Proteins secreted by human coronary artery smooth muscle cells exposed to wild-type or L37AY40A mutant anastellin

Primary human coronary artery smooth muscle cells were kept for 24 h in serum-free basal medium, either untreated or with 30 µM anastellin, and the conditioned medium was analysed. Anastellin is a recombinant fragment of the first type III module of fibronectin that mimics a partly unfolded folding intermediate. It drives fibronectin into 'superfibronectin' polymers and remodels fibronectin fibrils in the extracellular matrix. The L37AY40A double mutant cannot trigger that polymerization but still alters matrix fibronectin. The His-tagged anastellin was removed from the medium before digestion.

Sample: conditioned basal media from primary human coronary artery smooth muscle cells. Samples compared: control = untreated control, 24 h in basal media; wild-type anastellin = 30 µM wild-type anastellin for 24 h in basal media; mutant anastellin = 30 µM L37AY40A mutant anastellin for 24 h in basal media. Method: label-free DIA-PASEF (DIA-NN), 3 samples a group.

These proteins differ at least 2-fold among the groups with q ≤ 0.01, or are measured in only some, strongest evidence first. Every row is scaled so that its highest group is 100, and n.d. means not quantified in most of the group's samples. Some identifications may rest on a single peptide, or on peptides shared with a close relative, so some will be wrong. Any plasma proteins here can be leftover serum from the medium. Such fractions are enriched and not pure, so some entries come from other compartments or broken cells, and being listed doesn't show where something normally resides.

- DCN (Decorin) [P07585] | control = 100, wild-type anastellin = n.d., mutant anastellin = 1
- PTX3 (Pentraxin-related protein PTX3) [P26022] | control = 100, wild-type anastellin = 4, mutant anastellin = 57
- CXCL6 (C-X-C motif chemokine 6) [P80162] | control = 3, wild-type anastellin = 75, mutant anastellin = 100
- THBS1 (Thrombospondin-1) [P07996] | control = 7, wild-type anastellin = 10, mutant anastellin = 100
- SPOCK1 (Testican-1) [Q08629] | control = 100, wild-type anastellin = n.d., mutant anastellin = 2
- VCAN (Versican core protein) [P13611] | control = 100, wild-type anastellin = 9, mutant anastellin = 17
- CXCL1 (Growth-regulated alpha protein) [P09341] | control = 7, wild-type anastellin = 45, mutant anastellin = 100
- HSP90B1 (Endoplasmin) [P14625] | control = 100, wild-type anastellin = 8, mutant anastellin = 36
- THBS2 (Thrombospondin-2) [P35442] | control = 14, wild-type anastellin = 12, mutant anastellin = 100
- TUBA3E/TUBA3C/TUBA1A/… (Tubulin alpha-3E chain) [Q6PEY2] | control = 100, wild-type anastellin = 21, mutant anastellin = 10
- FN1 (Fibronectin) [P02751] | control = 75, wild-type anastellin = 15, mutant anastellin = 100
- IL6 (Interleukin-6) [P05231] | control = 19, wild-type anastellin = 100, mutant anastellin = 80
- CALR (Calreticulin) [P27797] | control = 100, wild-type anastellin = 18, mutant anastellin = 56
- LAMA4 (Laminin subunit alpha-4) [Q16363] | control = 100, wild-type anastellin = 18, mutant anastellin = 59
- RPL12 (Large ribosomal subunit protein uL11) [P30050] | control = 100, wild-type anastellin = n.d., mutant anastellin = 9
- YWHAG (14-3-3 protein gamma) [P61981] | control = 100, wild-type anastellin = 16, mutant anastellin = 66
- SERPING1 (Plasma protease C1 inhibitor) [P05155] | control = 18, wild-type anastellin = 93, mutant anastellin = 100
- CCN2 (CCN family member 2) [P29279] | control = 16, wild-type anastellin = 100, mutant anastellin = 58
- TIMP1 (Metalloproteinase inhibitor 1) [P01033] | control = 19, wild-type anastellin = 55, mutant anastellin = 100
- IGFBP7 (Insulin-like growth factor-binding protein 7) [Q16270] | control = 16, wild-type anastellin = 58, mutant anastellin = 100
- C3 (Complement C3) [P01024] | control = 23, wild-type anastellin = 48, mutant anastellin = 100
- TCP1 (T-complex protein 1 subunit alpha) [P17987] | control = 100, wild-type anastellin = 38, mutant anastellin = 13
- ANXA5 (Annexin A5) [P08758] | control = 100, wild-type anastellin = 22, mutant anastellin = 39
- VIM (Vimentin) [P08670] | control = 100, wild-type anastellin = 26, mutant anastellin = 92
- COL3A1 (Collagen alpha-1(III) chain) [P02461] | control = 24, wild-type anastellin = 51, mutant anastellin = 100
- TUBB4B/TUBB4A/TUBB (Tubulin beta-4B chain) [P68371] | control = 100, wild-type anastellin = 29, mutant anastellin = 19
- TUBB3/TUBB6 (Tubulin beta-3 chain) [Q13509] | control = 100, wild-type anastellin = n.d., mutant anastellin = 14
- ANXA6 (Annexin A6) [P08133] | control = 100, wild-type anastellin = 18, mutant anastellin = 16
- COL6A2 (Collagen alpha-2(VI) chain) [P12110] | control = 26, wild-type anastellin = 41, mutant anastellin = 100
- LGALS3BP (Galectin-3-binding protein) [Q08380] | control = 64, wild-type anastellin = 25, mutant anastellin = 100
- YWHAE (14-3-3 protein epsilon) [P62258] | control = 100, wild-type anastellin = 24, mutant anastellin = 69
- LAMB1 (Laminin subunit beta-1) [P07942] | control = 100, wild-type anastellin = 25, mutant anastellin = 65
- COL1A2 (Collagen alpha-2(I) chain) [P08123] | control = 25, wild-type anastellin = 63, mutant anastellin = 100
- FSTL1 (Follistatin-related protein 1) [Q12841] | control = 23, wild-type anastellin = 36, mutant anastellin = 100
- PAMR1 (Inactive serine protease PAMR1) [Q6UXH9] | control = 21, wild-type anastellin = 38, mutant anastellin = 100
- LAMC1 (Laminin subunit gamma-1) [P11047] | control = 100, wild-type anastellin = 28, mutant anastellin = 68
- HSP90AA2P/HSP90AA1/HSP90AB1/… (Heat shock protein HSP 90-alpha A2) [Q14568] | control = 100, wild-type anastellin = 22, mutant anastellin = 50
- VCP (Transitional endoplasmic reticulum ATPase) [P55072] | control = 100, wild-type anastellin = 24, mutant anastellin = 24
- PCOLCE (Procollagen C-endopeptidase enhancer 1) [Q15113] | control = 25, wild-type anastellin = 86, mutant anastellin = 100
- CST3 (Cystatin-C) [P01034] | control = 24, wild-type anastellin = 100, mutant anastellin = 87
- HSP90AB1 (Heat shock protein HSP 90-beta) [P08238] | control = 100, wild-type anastellin = 27, mutant anastellin = 52
- COL4A1 (Collagen alpha-1(IV) chain) [P02462] | control = 20, wild-type anastellin = 100, mutant anastellin = 81
- SPARC (SPARC) [P09486] | control = 26, wild-type anastellin = 46, mutant anastellin = 100
- ACTN1 (Alpha-actinin-1) [P12814] | control = 100, wild-type anastellin = 19, mutant anastellin = 69
- RPS5 (Small ribosomal subunit protein uS7) [P46782] | control = 100, wild-type anastellin = 66, mutant anastellin = 16
- PSMA4 (Proteasome subunit alpha type-4) [P25789] | control = 100, wild-type anastellin = 19, mutant anastellin = 48
- COL6A3 (Collagen alpha-3(VI) chain) [P12111] | control = 29, wild-type anastellin = 44, mutant anastellin = 100
- CXCL5 (C-X-C motif chemokine 5) [P42830] | control = 20, wild-type anastellin = 87, mutant anastellin = 100
- B2M (Beta-2-microglobulin) [P61769] | control = 17, wild-type anastellin = 61, mutant anastellin = 100
- ACTN4/ACTN1 (Alpha-actinin-4) [O43707] | control = 100, wild-type anastellin = 26, mutant anastellin = 93
- ANXA2/ANXA2P2 (Annexin A2) [P07355] | control = 100, wild-type anastellin = 27, mutant anastellin = 36
- FBN1 (Fibrillin-1) [P35555] | control = 26, wild-type anastellin = 31, mutant anastellin = 100
- RPLP0 (Large ribosomal subunit protein uL10) [P05388] | control = 100, wild-type anastellin = 49, mutant anastellin = 13
- C1R (Complement C1r subcomponent) [P00736] | control = 26, wild-type anastellin = 36, mutant anastellin = 100
- DNASE2 (Deoxyribonuclease-2-alpha) [O00115] | control = 22, wild-type anastellin = 100, mutant anastellin = 48
- IGF2R (Cation-independent mannose-6-phosphate receptor) [P11717] | control = 29, wild-type anastellin = 76, mutant anastellin = 100
- CSF3 (Granulocyte colony-stimulating factor) [P09919] | control = 18, wild-type anastellin = 93, mutant anastellin = 100
- CLTCL1/CLTC (Clathrin heavy chain 2) [P53675] | control = 100, wild-type anastellin = 17, mutant anastellin = 32
- COL1A1 (Collagen alpha-1(I) chain) [P02452] | control = 34, wild-type anastellin = 71, mutant anastellin = 100
- CLEC11A (C-type lectin domain family 11 member A) [Q9Y240] | control = 100, wild-type anastellin = 18, mutant anastellin = 68
- TUBA1B/TUBA1A/TUBA1C (Tubulin alpha-1B chain) [P68363] | control = 100, wild-type anastellin = 47, mutant anastellin = 21
- TFPI2 (Tissue factor pathway inhibitor 2) [P48307] | control = 27, wild-type anastellin = 100, mutant anastellin = 85
- CALU (Calumenin) [O43852] | control = 29, wild-type anastellin = 32, mutant anastellin = 100
- GPC1 (Glypican-1) [P35052] | control = 100, wild-type anastellin = 26, mutant anastellin = 20
- GNAO1/GNAI2/GNAI1/… (Guanine nucleotide-binding protein G(o) subunit alpha) [P09471] | control = 100, wild-type anastellin = 33, mutant anastellin = 32
- APP (Amyloid-beta precursor protein) [P05067] | control = 100, wild-type anastellin = n.d., mutant anastellin = 19
- IGFBP6 (Insulin-like growth factor-binding protein 6) [P24592] | control = 28, wild-type anastellin = 47, mutant anastellin = 100
- ATP1A3/ATP1A1/ATP1A2/… (Sodium/potassium-transporting ATPase subunit alpha-3) [P13637] | control = 100, wild-type anastellin = 44, mutant anastellin = 27
- NID2 (Nidogen-2) [Q14112] | control = 100, wild-type anastellin = 18, mutant anastellin = 21
- SERPINE2 (Glia-derived nexin) [P07093] | control = 20, wild-type anastellin = 48, mutant anastellin = 100
- GAPDHS (Glyceraldehyde-3-phosphate dehydrogenase, testis-specific) [O14556] | control = 100, wild-type anastellin = 18, mutant anastellin = 18
- PXDN (Peroxidasin homolog) [Q92626] | control = 27, wild-type anastellin = 30, mutant anastellin = 100
- RPLP2 (Large ribosomal subunit protein P2) [P05387] | control = 100, wild-type anastellin = 33, mutant anastellin = 22
- MVP (Major vault protein) [Q14764] | control = 100, wild-type anastellin = 24, mutant anastellin = 21
- PLOD1 (Procollagen-lysine,2-oxoglutarate 5-dioxygenase 1) [Q02809] | control = 34, wild-type anastellin = 37, mutant anastellin = 100
- YWHAZ (14-3-3 protein zeta/delta) [P63104] | control = 100, wild-type anastellin = 37, mutant anastellin = 81
- GNS (N-acetylglucosamine-6-sulfatase) [P15586] | control = 33, wild-type anastellin = 100, mutant anastellin = 57
- SDCBP (Syntenin-1) [O00560] | control = 100, wild-type anastellin = 25, mutant anastellin = 42
- EFEMP2 (EGF-containing fibulin-like extracellular matrix protein 2) [O95967] | control = 59, wild-type anastellin = 25, mutant anastellin = 100
- ACTA2/POTEKP/ACTG1/… (Actin, aortic smooth muscle) [P62736] | control = 100, wild-type anastellin = 39, mutant anastellin = 38
- SEMA7A (Semaphorin-7A) [O75326] | control = 22, wild-type anastellin = 66, mutant anastellin = 100
- TIMP2 (Metalloproteinase inhibitor 2) [P16035] | control = 37, wild-type anastellin = 99, mutant anastellin = 100
- RRBP1 (Ribosome-binding protein 1) [Q9P2E9] | control = 31, wild-type anastellin = 100, mutant anastellin = 25
- CFL1/CFL2 (Cofilin-1) [P23528] | control = 100, wild-type anastellin = 37, mutant anastellin = 74
- EIF4A1/EIF4A2 (Eukaryotic initiation factor 4A-I) [P60842] | control = 100, wild-type anastellin = 30, mutant anastellin = 62
- RHOB/RHOA/RHOC (Rho-related GTP-binding protein RhoB) [P62745] | control = 100, wild-type anastellin = 25, mutant anastellin = 32
- COBL (Protein cordon-bleu) [O75128] | control = 28, wild-type anastellin = 100, mutant anastellin = n.d.
- EPDR1 (Mammalian ependymin-related protein 1) [Q9UM22] | control = 29, wild-type anastellin = 100, mutant anastellin = 45
- RAB1B/RAB13/RAB1C/… (Ras-related protein Rab-1B) [Q9H0U4] | control = 100, wild-type anastellin = 29, mutant anastellin = 27
- COL4A2 (Collagen alpha-2(IV) chain) [P08572] | control = 38, wild-type anastellin = 87, mutant anastellin = 100
- EEF1A1P5/EEF1A1 (Putative elongation factor 1-alpha-like 3) [Q5VTE0] | control = 100, wild-type anastellin = 27, mutant anastellin = 62
- FLNB (Filamin-B) [O75369] | control = 100, wild-type anastellin = 32, mutant anastellin = 68
- ENO1 (Alpha-enolase) [P06733] | control = 42, wild-type anastellin = 100, mutant anastellin = 48
- TPP1 (Tripeptidyl-peptidase 1) [O14773] | control = 26, wild-type anastellin = 100, mutant anastellin = 69
- PTMA (Prothymosin alpha) [P06454] | control = 100, wild-type anastellin = 30, mutant anastellin = 42
- CCT8 (T-complex protein 1 subunit theta) [P50990] | control = 100, wild-type anastellin = 30, mutant anastellin = 25
- CDH2 (Cadherin-2) [P19022] | control = 36, wild-type anastellin = 71, mutant anastellin = 100
- EFEMP1 (EGF-containing fibulin-like extracellular matrix protein 1) [Q12805] | control = 40, wild-type anastellin = 72, mutant anastellin = 100
- AGRN (Agrin) [O00468] | control = 100, wild-type anastellin = 35, mutant anastellin = 60
- HNRNPC/HNRNPCL2/HNRNPCL3/… (Heterogeneous nuclear ribonucleoproteins C1/C2) [P07910] | control = 100, wild-type anastellin = 83, mutant anastellin = 26
- CLSTN1 (Calsyntenin-1) [O94985] | control = 31, wild-type anastellin = 54, mutant anastellin = 100
- PSMA7 (Proteasome subunit alpha type-7) [O14818] | control = 100, wild-type anastellin = 36, mutant anastellin = 57
- LOX (Protein-lysine 6-oxidase) [P28300] | control = 26, wild-type anastellin = 100, mutant anastellin = n.d.
- CSF1 (Macrophage colony-stimulating factor 1) [P09603] | control = 100, wild-type anastellin = 31, mutant anastellin = 46
- SCGB1D2 (Secretoglobin family 1D member 2) [O95969] | control = 100, wild-type anastellin = 32, mutant anastellin = 60
- ECM1 (Extracellular matrix protein 1) [Q16610] | control = 38, wild-type anastellin = 65, mutant anastellin = 100
- PDIA4 (Protein disulfide-isomerase A4) [P13667] | control = 100, wild-type anastellin = 39, mutant anastellin = 92
- P4HB (Protein disulfide-isomerase) [P07237] | control = 100, wild-type anastellin = 42, mutant anastellin = 67
- CAT (Catalase) [P04040] | control = 100, wild-type anastellin = 31, mutant anastellin = 54
- UBE2V2/UBE2V1 (Ubiquitin-conjugating enzyme E2 variant 2) [Q15819] | control = 34, wild-type anastellin = 100, mutant anastellin = 63
- TPM4 (Tropomyosin alpha-4 chain) [P67936] | control = 100, wild-type anastellin = 41, mutant anastellin = 98
- YBX1 (Y-box-binding protein 1) [P67809] | control = n.d., wild-type anastellin = 100, mutant anastellin = 31
- PSMB2 (Proteasome subunit beta type-2) [P49721] | control = 100, wild-type anastellin = 36, mutant anastellin = 71
- AK1 (Adenylate kinase isoenzyme 1) [P00568] | control = 33, wild-type anastellin = 100, mutant anastellin = 99
- ACTG1/ACTB (Actin, cytoplasmic 2) [P63261] | control = 100, wild-type anastellin = 42, mutant anastellin = 46
- CDH6 (Cadherin-6) [P55285] | control = 28, wild-type anastellin = 48, mutant anastellin = 100
- C1S (Complement C1s subcomponent) [P09871] | control = 41, wild-type anastellin = 46, mutant anastellin = 100
- LGALS1 (Galectin-1) [P09382] | control = 100, wild-type anastellin = 35, mutant anastellin = 99
- COL6A1 (Collagen alpha-1(VI) chain) [P12109] | control = 47, wild-type anastellin = 74, mutant anastellin = 100
- VASN (Vasorin) [Q6EMK4] | control = 36, wild-type anastellin = 100, mutant anastellin = 78
- NME2/NME2P1/NME1 (Nucleoside diphosphate kinase B) [P22392] | control = 42, wild-type anastellin = 85, mutant anastellin = 100
- B4GALT1 (Beta-1,4-galactosyltransferase 1) [P15291] | control = 37, wild-type anastellin = 100, mutant anastellin = 81
- EHD4 (EH domain-containing protein 4) [Q9H223] | control = 92, wild-type anastellin = 100, mutant anastellin = 30
- SERPINA9 (Serpin A9) [Q86WD7] | control = 32, wild-type anastellin = 74, mutant anastellin = 100
- YWHAQ/YWHAB/YWHAZ/… (14-3-3 protein theta) [P27348] | control = 100, wild-type anastellin = 42, mutant anastellin = 85
- MAN1A1 (Mannosyl-oligosaccharide 1,2-alpha-mannosidase IA) [P33908] | control = 40, wild-type anastellin = 91, mutant anastellin = 100
- PAPPA (Pappalysin-1) [Q13219] | control = 46, wild-type anastellin = 100, mutant anastellin = 96
- FBLN5 (Fibulin-5) [Q9UBX5] | control = 59, wild-type anastellin = 42, mutant anastellin = 100
- FKBP10 (Peptidyl-prolyl cis-trans isomerase FKBP10) [Q96AY3] | control = 83, wild-type anastellin = 36, mutant anastellin = 100
- MAT2A (S-adenosylmethionine synthase isoform type-2) [P31153] | control = 100, wild-type anastellin = 35, mutant anastellin = 85
- CD44 (CD44 antigen) [P16070] | control = 100, wild-type anastellin = 41, mutant anastellin = 56
- EIF6 (Eukaryotic translation initiation factor 6) [P56537] | control = 100, wild-type anastellin = 36, mutant anastellin = 58
- MMP2 (72 kDa type IV collagenase) [P08253] | control = 45, wild-type anastellin = 100, mutant anastellin = 79
- GNB1 (Guanine nucleotide-binding protein G(I)/G(S)/G(T) subunit beta-1) [P62873] | control = 100, wild-type anastellin = 34, mutant anastellin = 39
- PSMA1 (Proteasome subunit alpha type-1) [P25786] | control = 100, wild-type anastellin = 34, mutant anastellin = 66
- PSMA5 (Proteasome subunit alpha type-5) [P28066] | control = 100, wild-type anastellin = 39, mutant anastellin = 64
- COL5A2 (Collagen alpha-2(V) chain) [P05997] | control = 39, wild-type anastellin = 68, mutant anastellin = 100
- TXNDC17 (Thioredoxin domain-containing protein 17) [Q9BRA2] | control = 39, wild-type anastellin = 61, mutant anastellin = 100
- STC1 (Stanniocalcin-1) [P52823] | control = 42, wild-type anastellin = 67, mutant anastellin = 100
- MFGE8 (Lactadherin) [Q08431] | control = 100, wild-type anastellin = 40, mutant anastellin = 38
- TAGLN (Transgelin) [Q01995] | control = 42, wild-type anastellin = 100, mutant anastellin = 98
- PSMA6 (Proteasome subunit alpha type-6) [P60900] | control = 100, wild-type anastellin = 38, mutant anastellin = 50
- PLBD2 (Putative phospholipase B-like 2) [Q8NHP8] | control = 40, wild-type anastellin = 100, mutant anastellin = 39
- RPS27A/UBA52/UBC/… (Ubiquitin-ribosomal protein eS31 fusion protein) [P62979] | control = 74, wild-type anastellin = 100, mutant anastellin = 43
- RACK1 (Small ribosomal subunit protein RACK1) [P63244] | control = 100, wild-type anastellin = 37, mutant anastellin = 53
- TUBB8/TUBB4B/TUBB4A (Tubulin beta-8 chain) [Q3ZCM7] | control = 100, wild-type anastellin = 38, mutant anastellin = n.d.
- NT5E (5'-nucleotidase) [P21589] | control = 100, wild-type anastellin = 51, mutant anastellin = 49
- CYCS (Cytochrome c) [P99999] | control = 43, wild-type anastellin = 100, mutant anastellin = 63
- AZGP1 (Zinc-alpha-2-glycoprotein) [P25311] | control = 100, wild-type anastellin = 43, mutant anastellin = 66
- SERPINF1 (Pigment epithelium-derived factor) [P36955] | control = 46, wild-type anastellin = 88, mutant anastellin = 100
- ITGA2 (Integrin alpha-2) [P17301] | control = 100, wild-type anastellin = 46, mutant anastellin = 47
- EEF1D (Elongation factor 1-delta) [P29692] | control = 44, wild-type anastellin = 49, mutant anastellin = 100
- SIRPA (Tyrosine-protein phosphatase non-receptor type substrate 1) [P78324] | control = 40, wild-type anastellin = 100, mutant anastellin = 45
- DPP7 (Dipeptidyl peptidase 2) [Q9UHL4] | control = 43, wild-type anastellin = 100, mutant anastellin = 41
- ENO2/ENO3/ENO1 (Gamma-enolase) [P09104] | control = 46, wild-type anastellin = 100, mutant anastellin = 58
- RPS3 (Small ribosomal subunit protein uS3) [P23396] | control = 100, wild-type anastellin = 48, mutant anastellin = 45
- ALDOA (Fructose-bisphosphate aldolase A) [P04075] | control = 49, wild-type anastellin = 100, mutant anastellin = 91
- RSU1 (Ras suppressor protein 1) [Q15404] | control = 45, wild-type anastellin = 63, mutant anastellin = 100
- NPC2 (NPC intracellular cholesterol transporter 2) [P61916] | control = 44, wild-type anastellin = 100, mutant anastellin = 99
- PFN1 (Profilin-1) [P07737] | control = 48, wild-type anastellin = 92, mutant anastellin = 100
- RNH1 (Ribonuclease inhibitor) [P13489] | control = 100, wild-type anastellin = 48, mutant anastellin = 67
- S100A8 (Protein S100-A8) [P05109] | control = 100, wild-type anastellin = 48, mutant anastellin = 62
- PSMB5 (Proteasome subunit beta type-5) [P28074] | control = 100, wild-type anastellin = 47, mutant anastellin = 53
- CAND1 (Cullin-associated NEDD8-dissociated protein 1) [Q86VP6] | control = 100, wild-type anastellin = n.d., mutant anastellin = 48
- CAPZA1/CAPZA2 (F-actin-capping protein subunit alpha-1) [P52907] | control = 92, wild-type anastellin = 49, mutant anastellin = 100
- ARSB (Arylsulfatase B) [P15848] | control = n.d., wild-type anastellin = 100, mutant anastellin = 48
- SRM (Spermidine synthase) [P19623] | control = 100, wild-type anastellin = n.d., mutant anastellin = 48
- FKBP9P1/FKBP9 (Putative FK506-binding protein 9-like protein) [Q75LS8] | control = 100, wild-type anastellin = n.d., mutant anastellin = 59
- CXCL10 (C-X-C motif chemokine 10) [P02778] | control = n.d., wild-type anastellin = 100, mutant anastellin = 59
- CCL2 (C-C motif chemokine 2) [P13500] | control = n.d., wild-type anastellin = 100, mutant anastellin = 58
- CFB (Complement factor B) [P00751] | control = n.d., wild-type anastellin = 75, mutant anastellin = 100
- ARCN1 (Coatomer subunit delta) [P48444] | control = 100, wild-type anastellin = n.d., mutant anastellin = 92
- SRGN (Serglycin) [P10124] | control = 100, wild-type anastellin = n.d., mutant anastellin = n.d.
- SDC1 (Syndecan-1) [P18827] | control = 100, wild-type anastellin = n.d., mutant anastellin = n.d.
- RPL18 (Large ribosomal subunit protein eL18) [Q07020] | control = 100, wild-type anastellin = n.d., mutant anastellin = n.d.
- SDC4 (Syndecan-4) [P31431] | control = 100, wild-type anastellin = n.d., mutant anastellin = n.d.
- SRPX (Sushi repeat-containing protein SRPX) [P78539] | control = 100, wild-type anastellin = n.d., mutant anastellin = n.d.
- SRPX2 (Sushi repeat-containing protein SRPX2) [O60687] | control = 100, wild-type anastellin = n.d., mutant anastellin = n.d.

Cytokines peak in the anastellin groups: interleukin-6 with wild-type, and the chemokines CXCL1 and CXCL6 with the mutant. Collagens III and VI, TIMP1, thrombospondins 1 and 2 and complement C3 are highest with the mutant, whereas decorin and testican-1 were not detected or barely detected with wild-type anastellin, and fibronectin is lowest with wild-type. Intracellular proteins such as endoplasmin, calreticulin, tubulins and annexins are highest in control medium, so part of the difference may reflect how much cellular material leaks into the medium rather than regulated secretion. All cells came from a single donor, so the three replicates per group are repeat cultures, not separate individuals.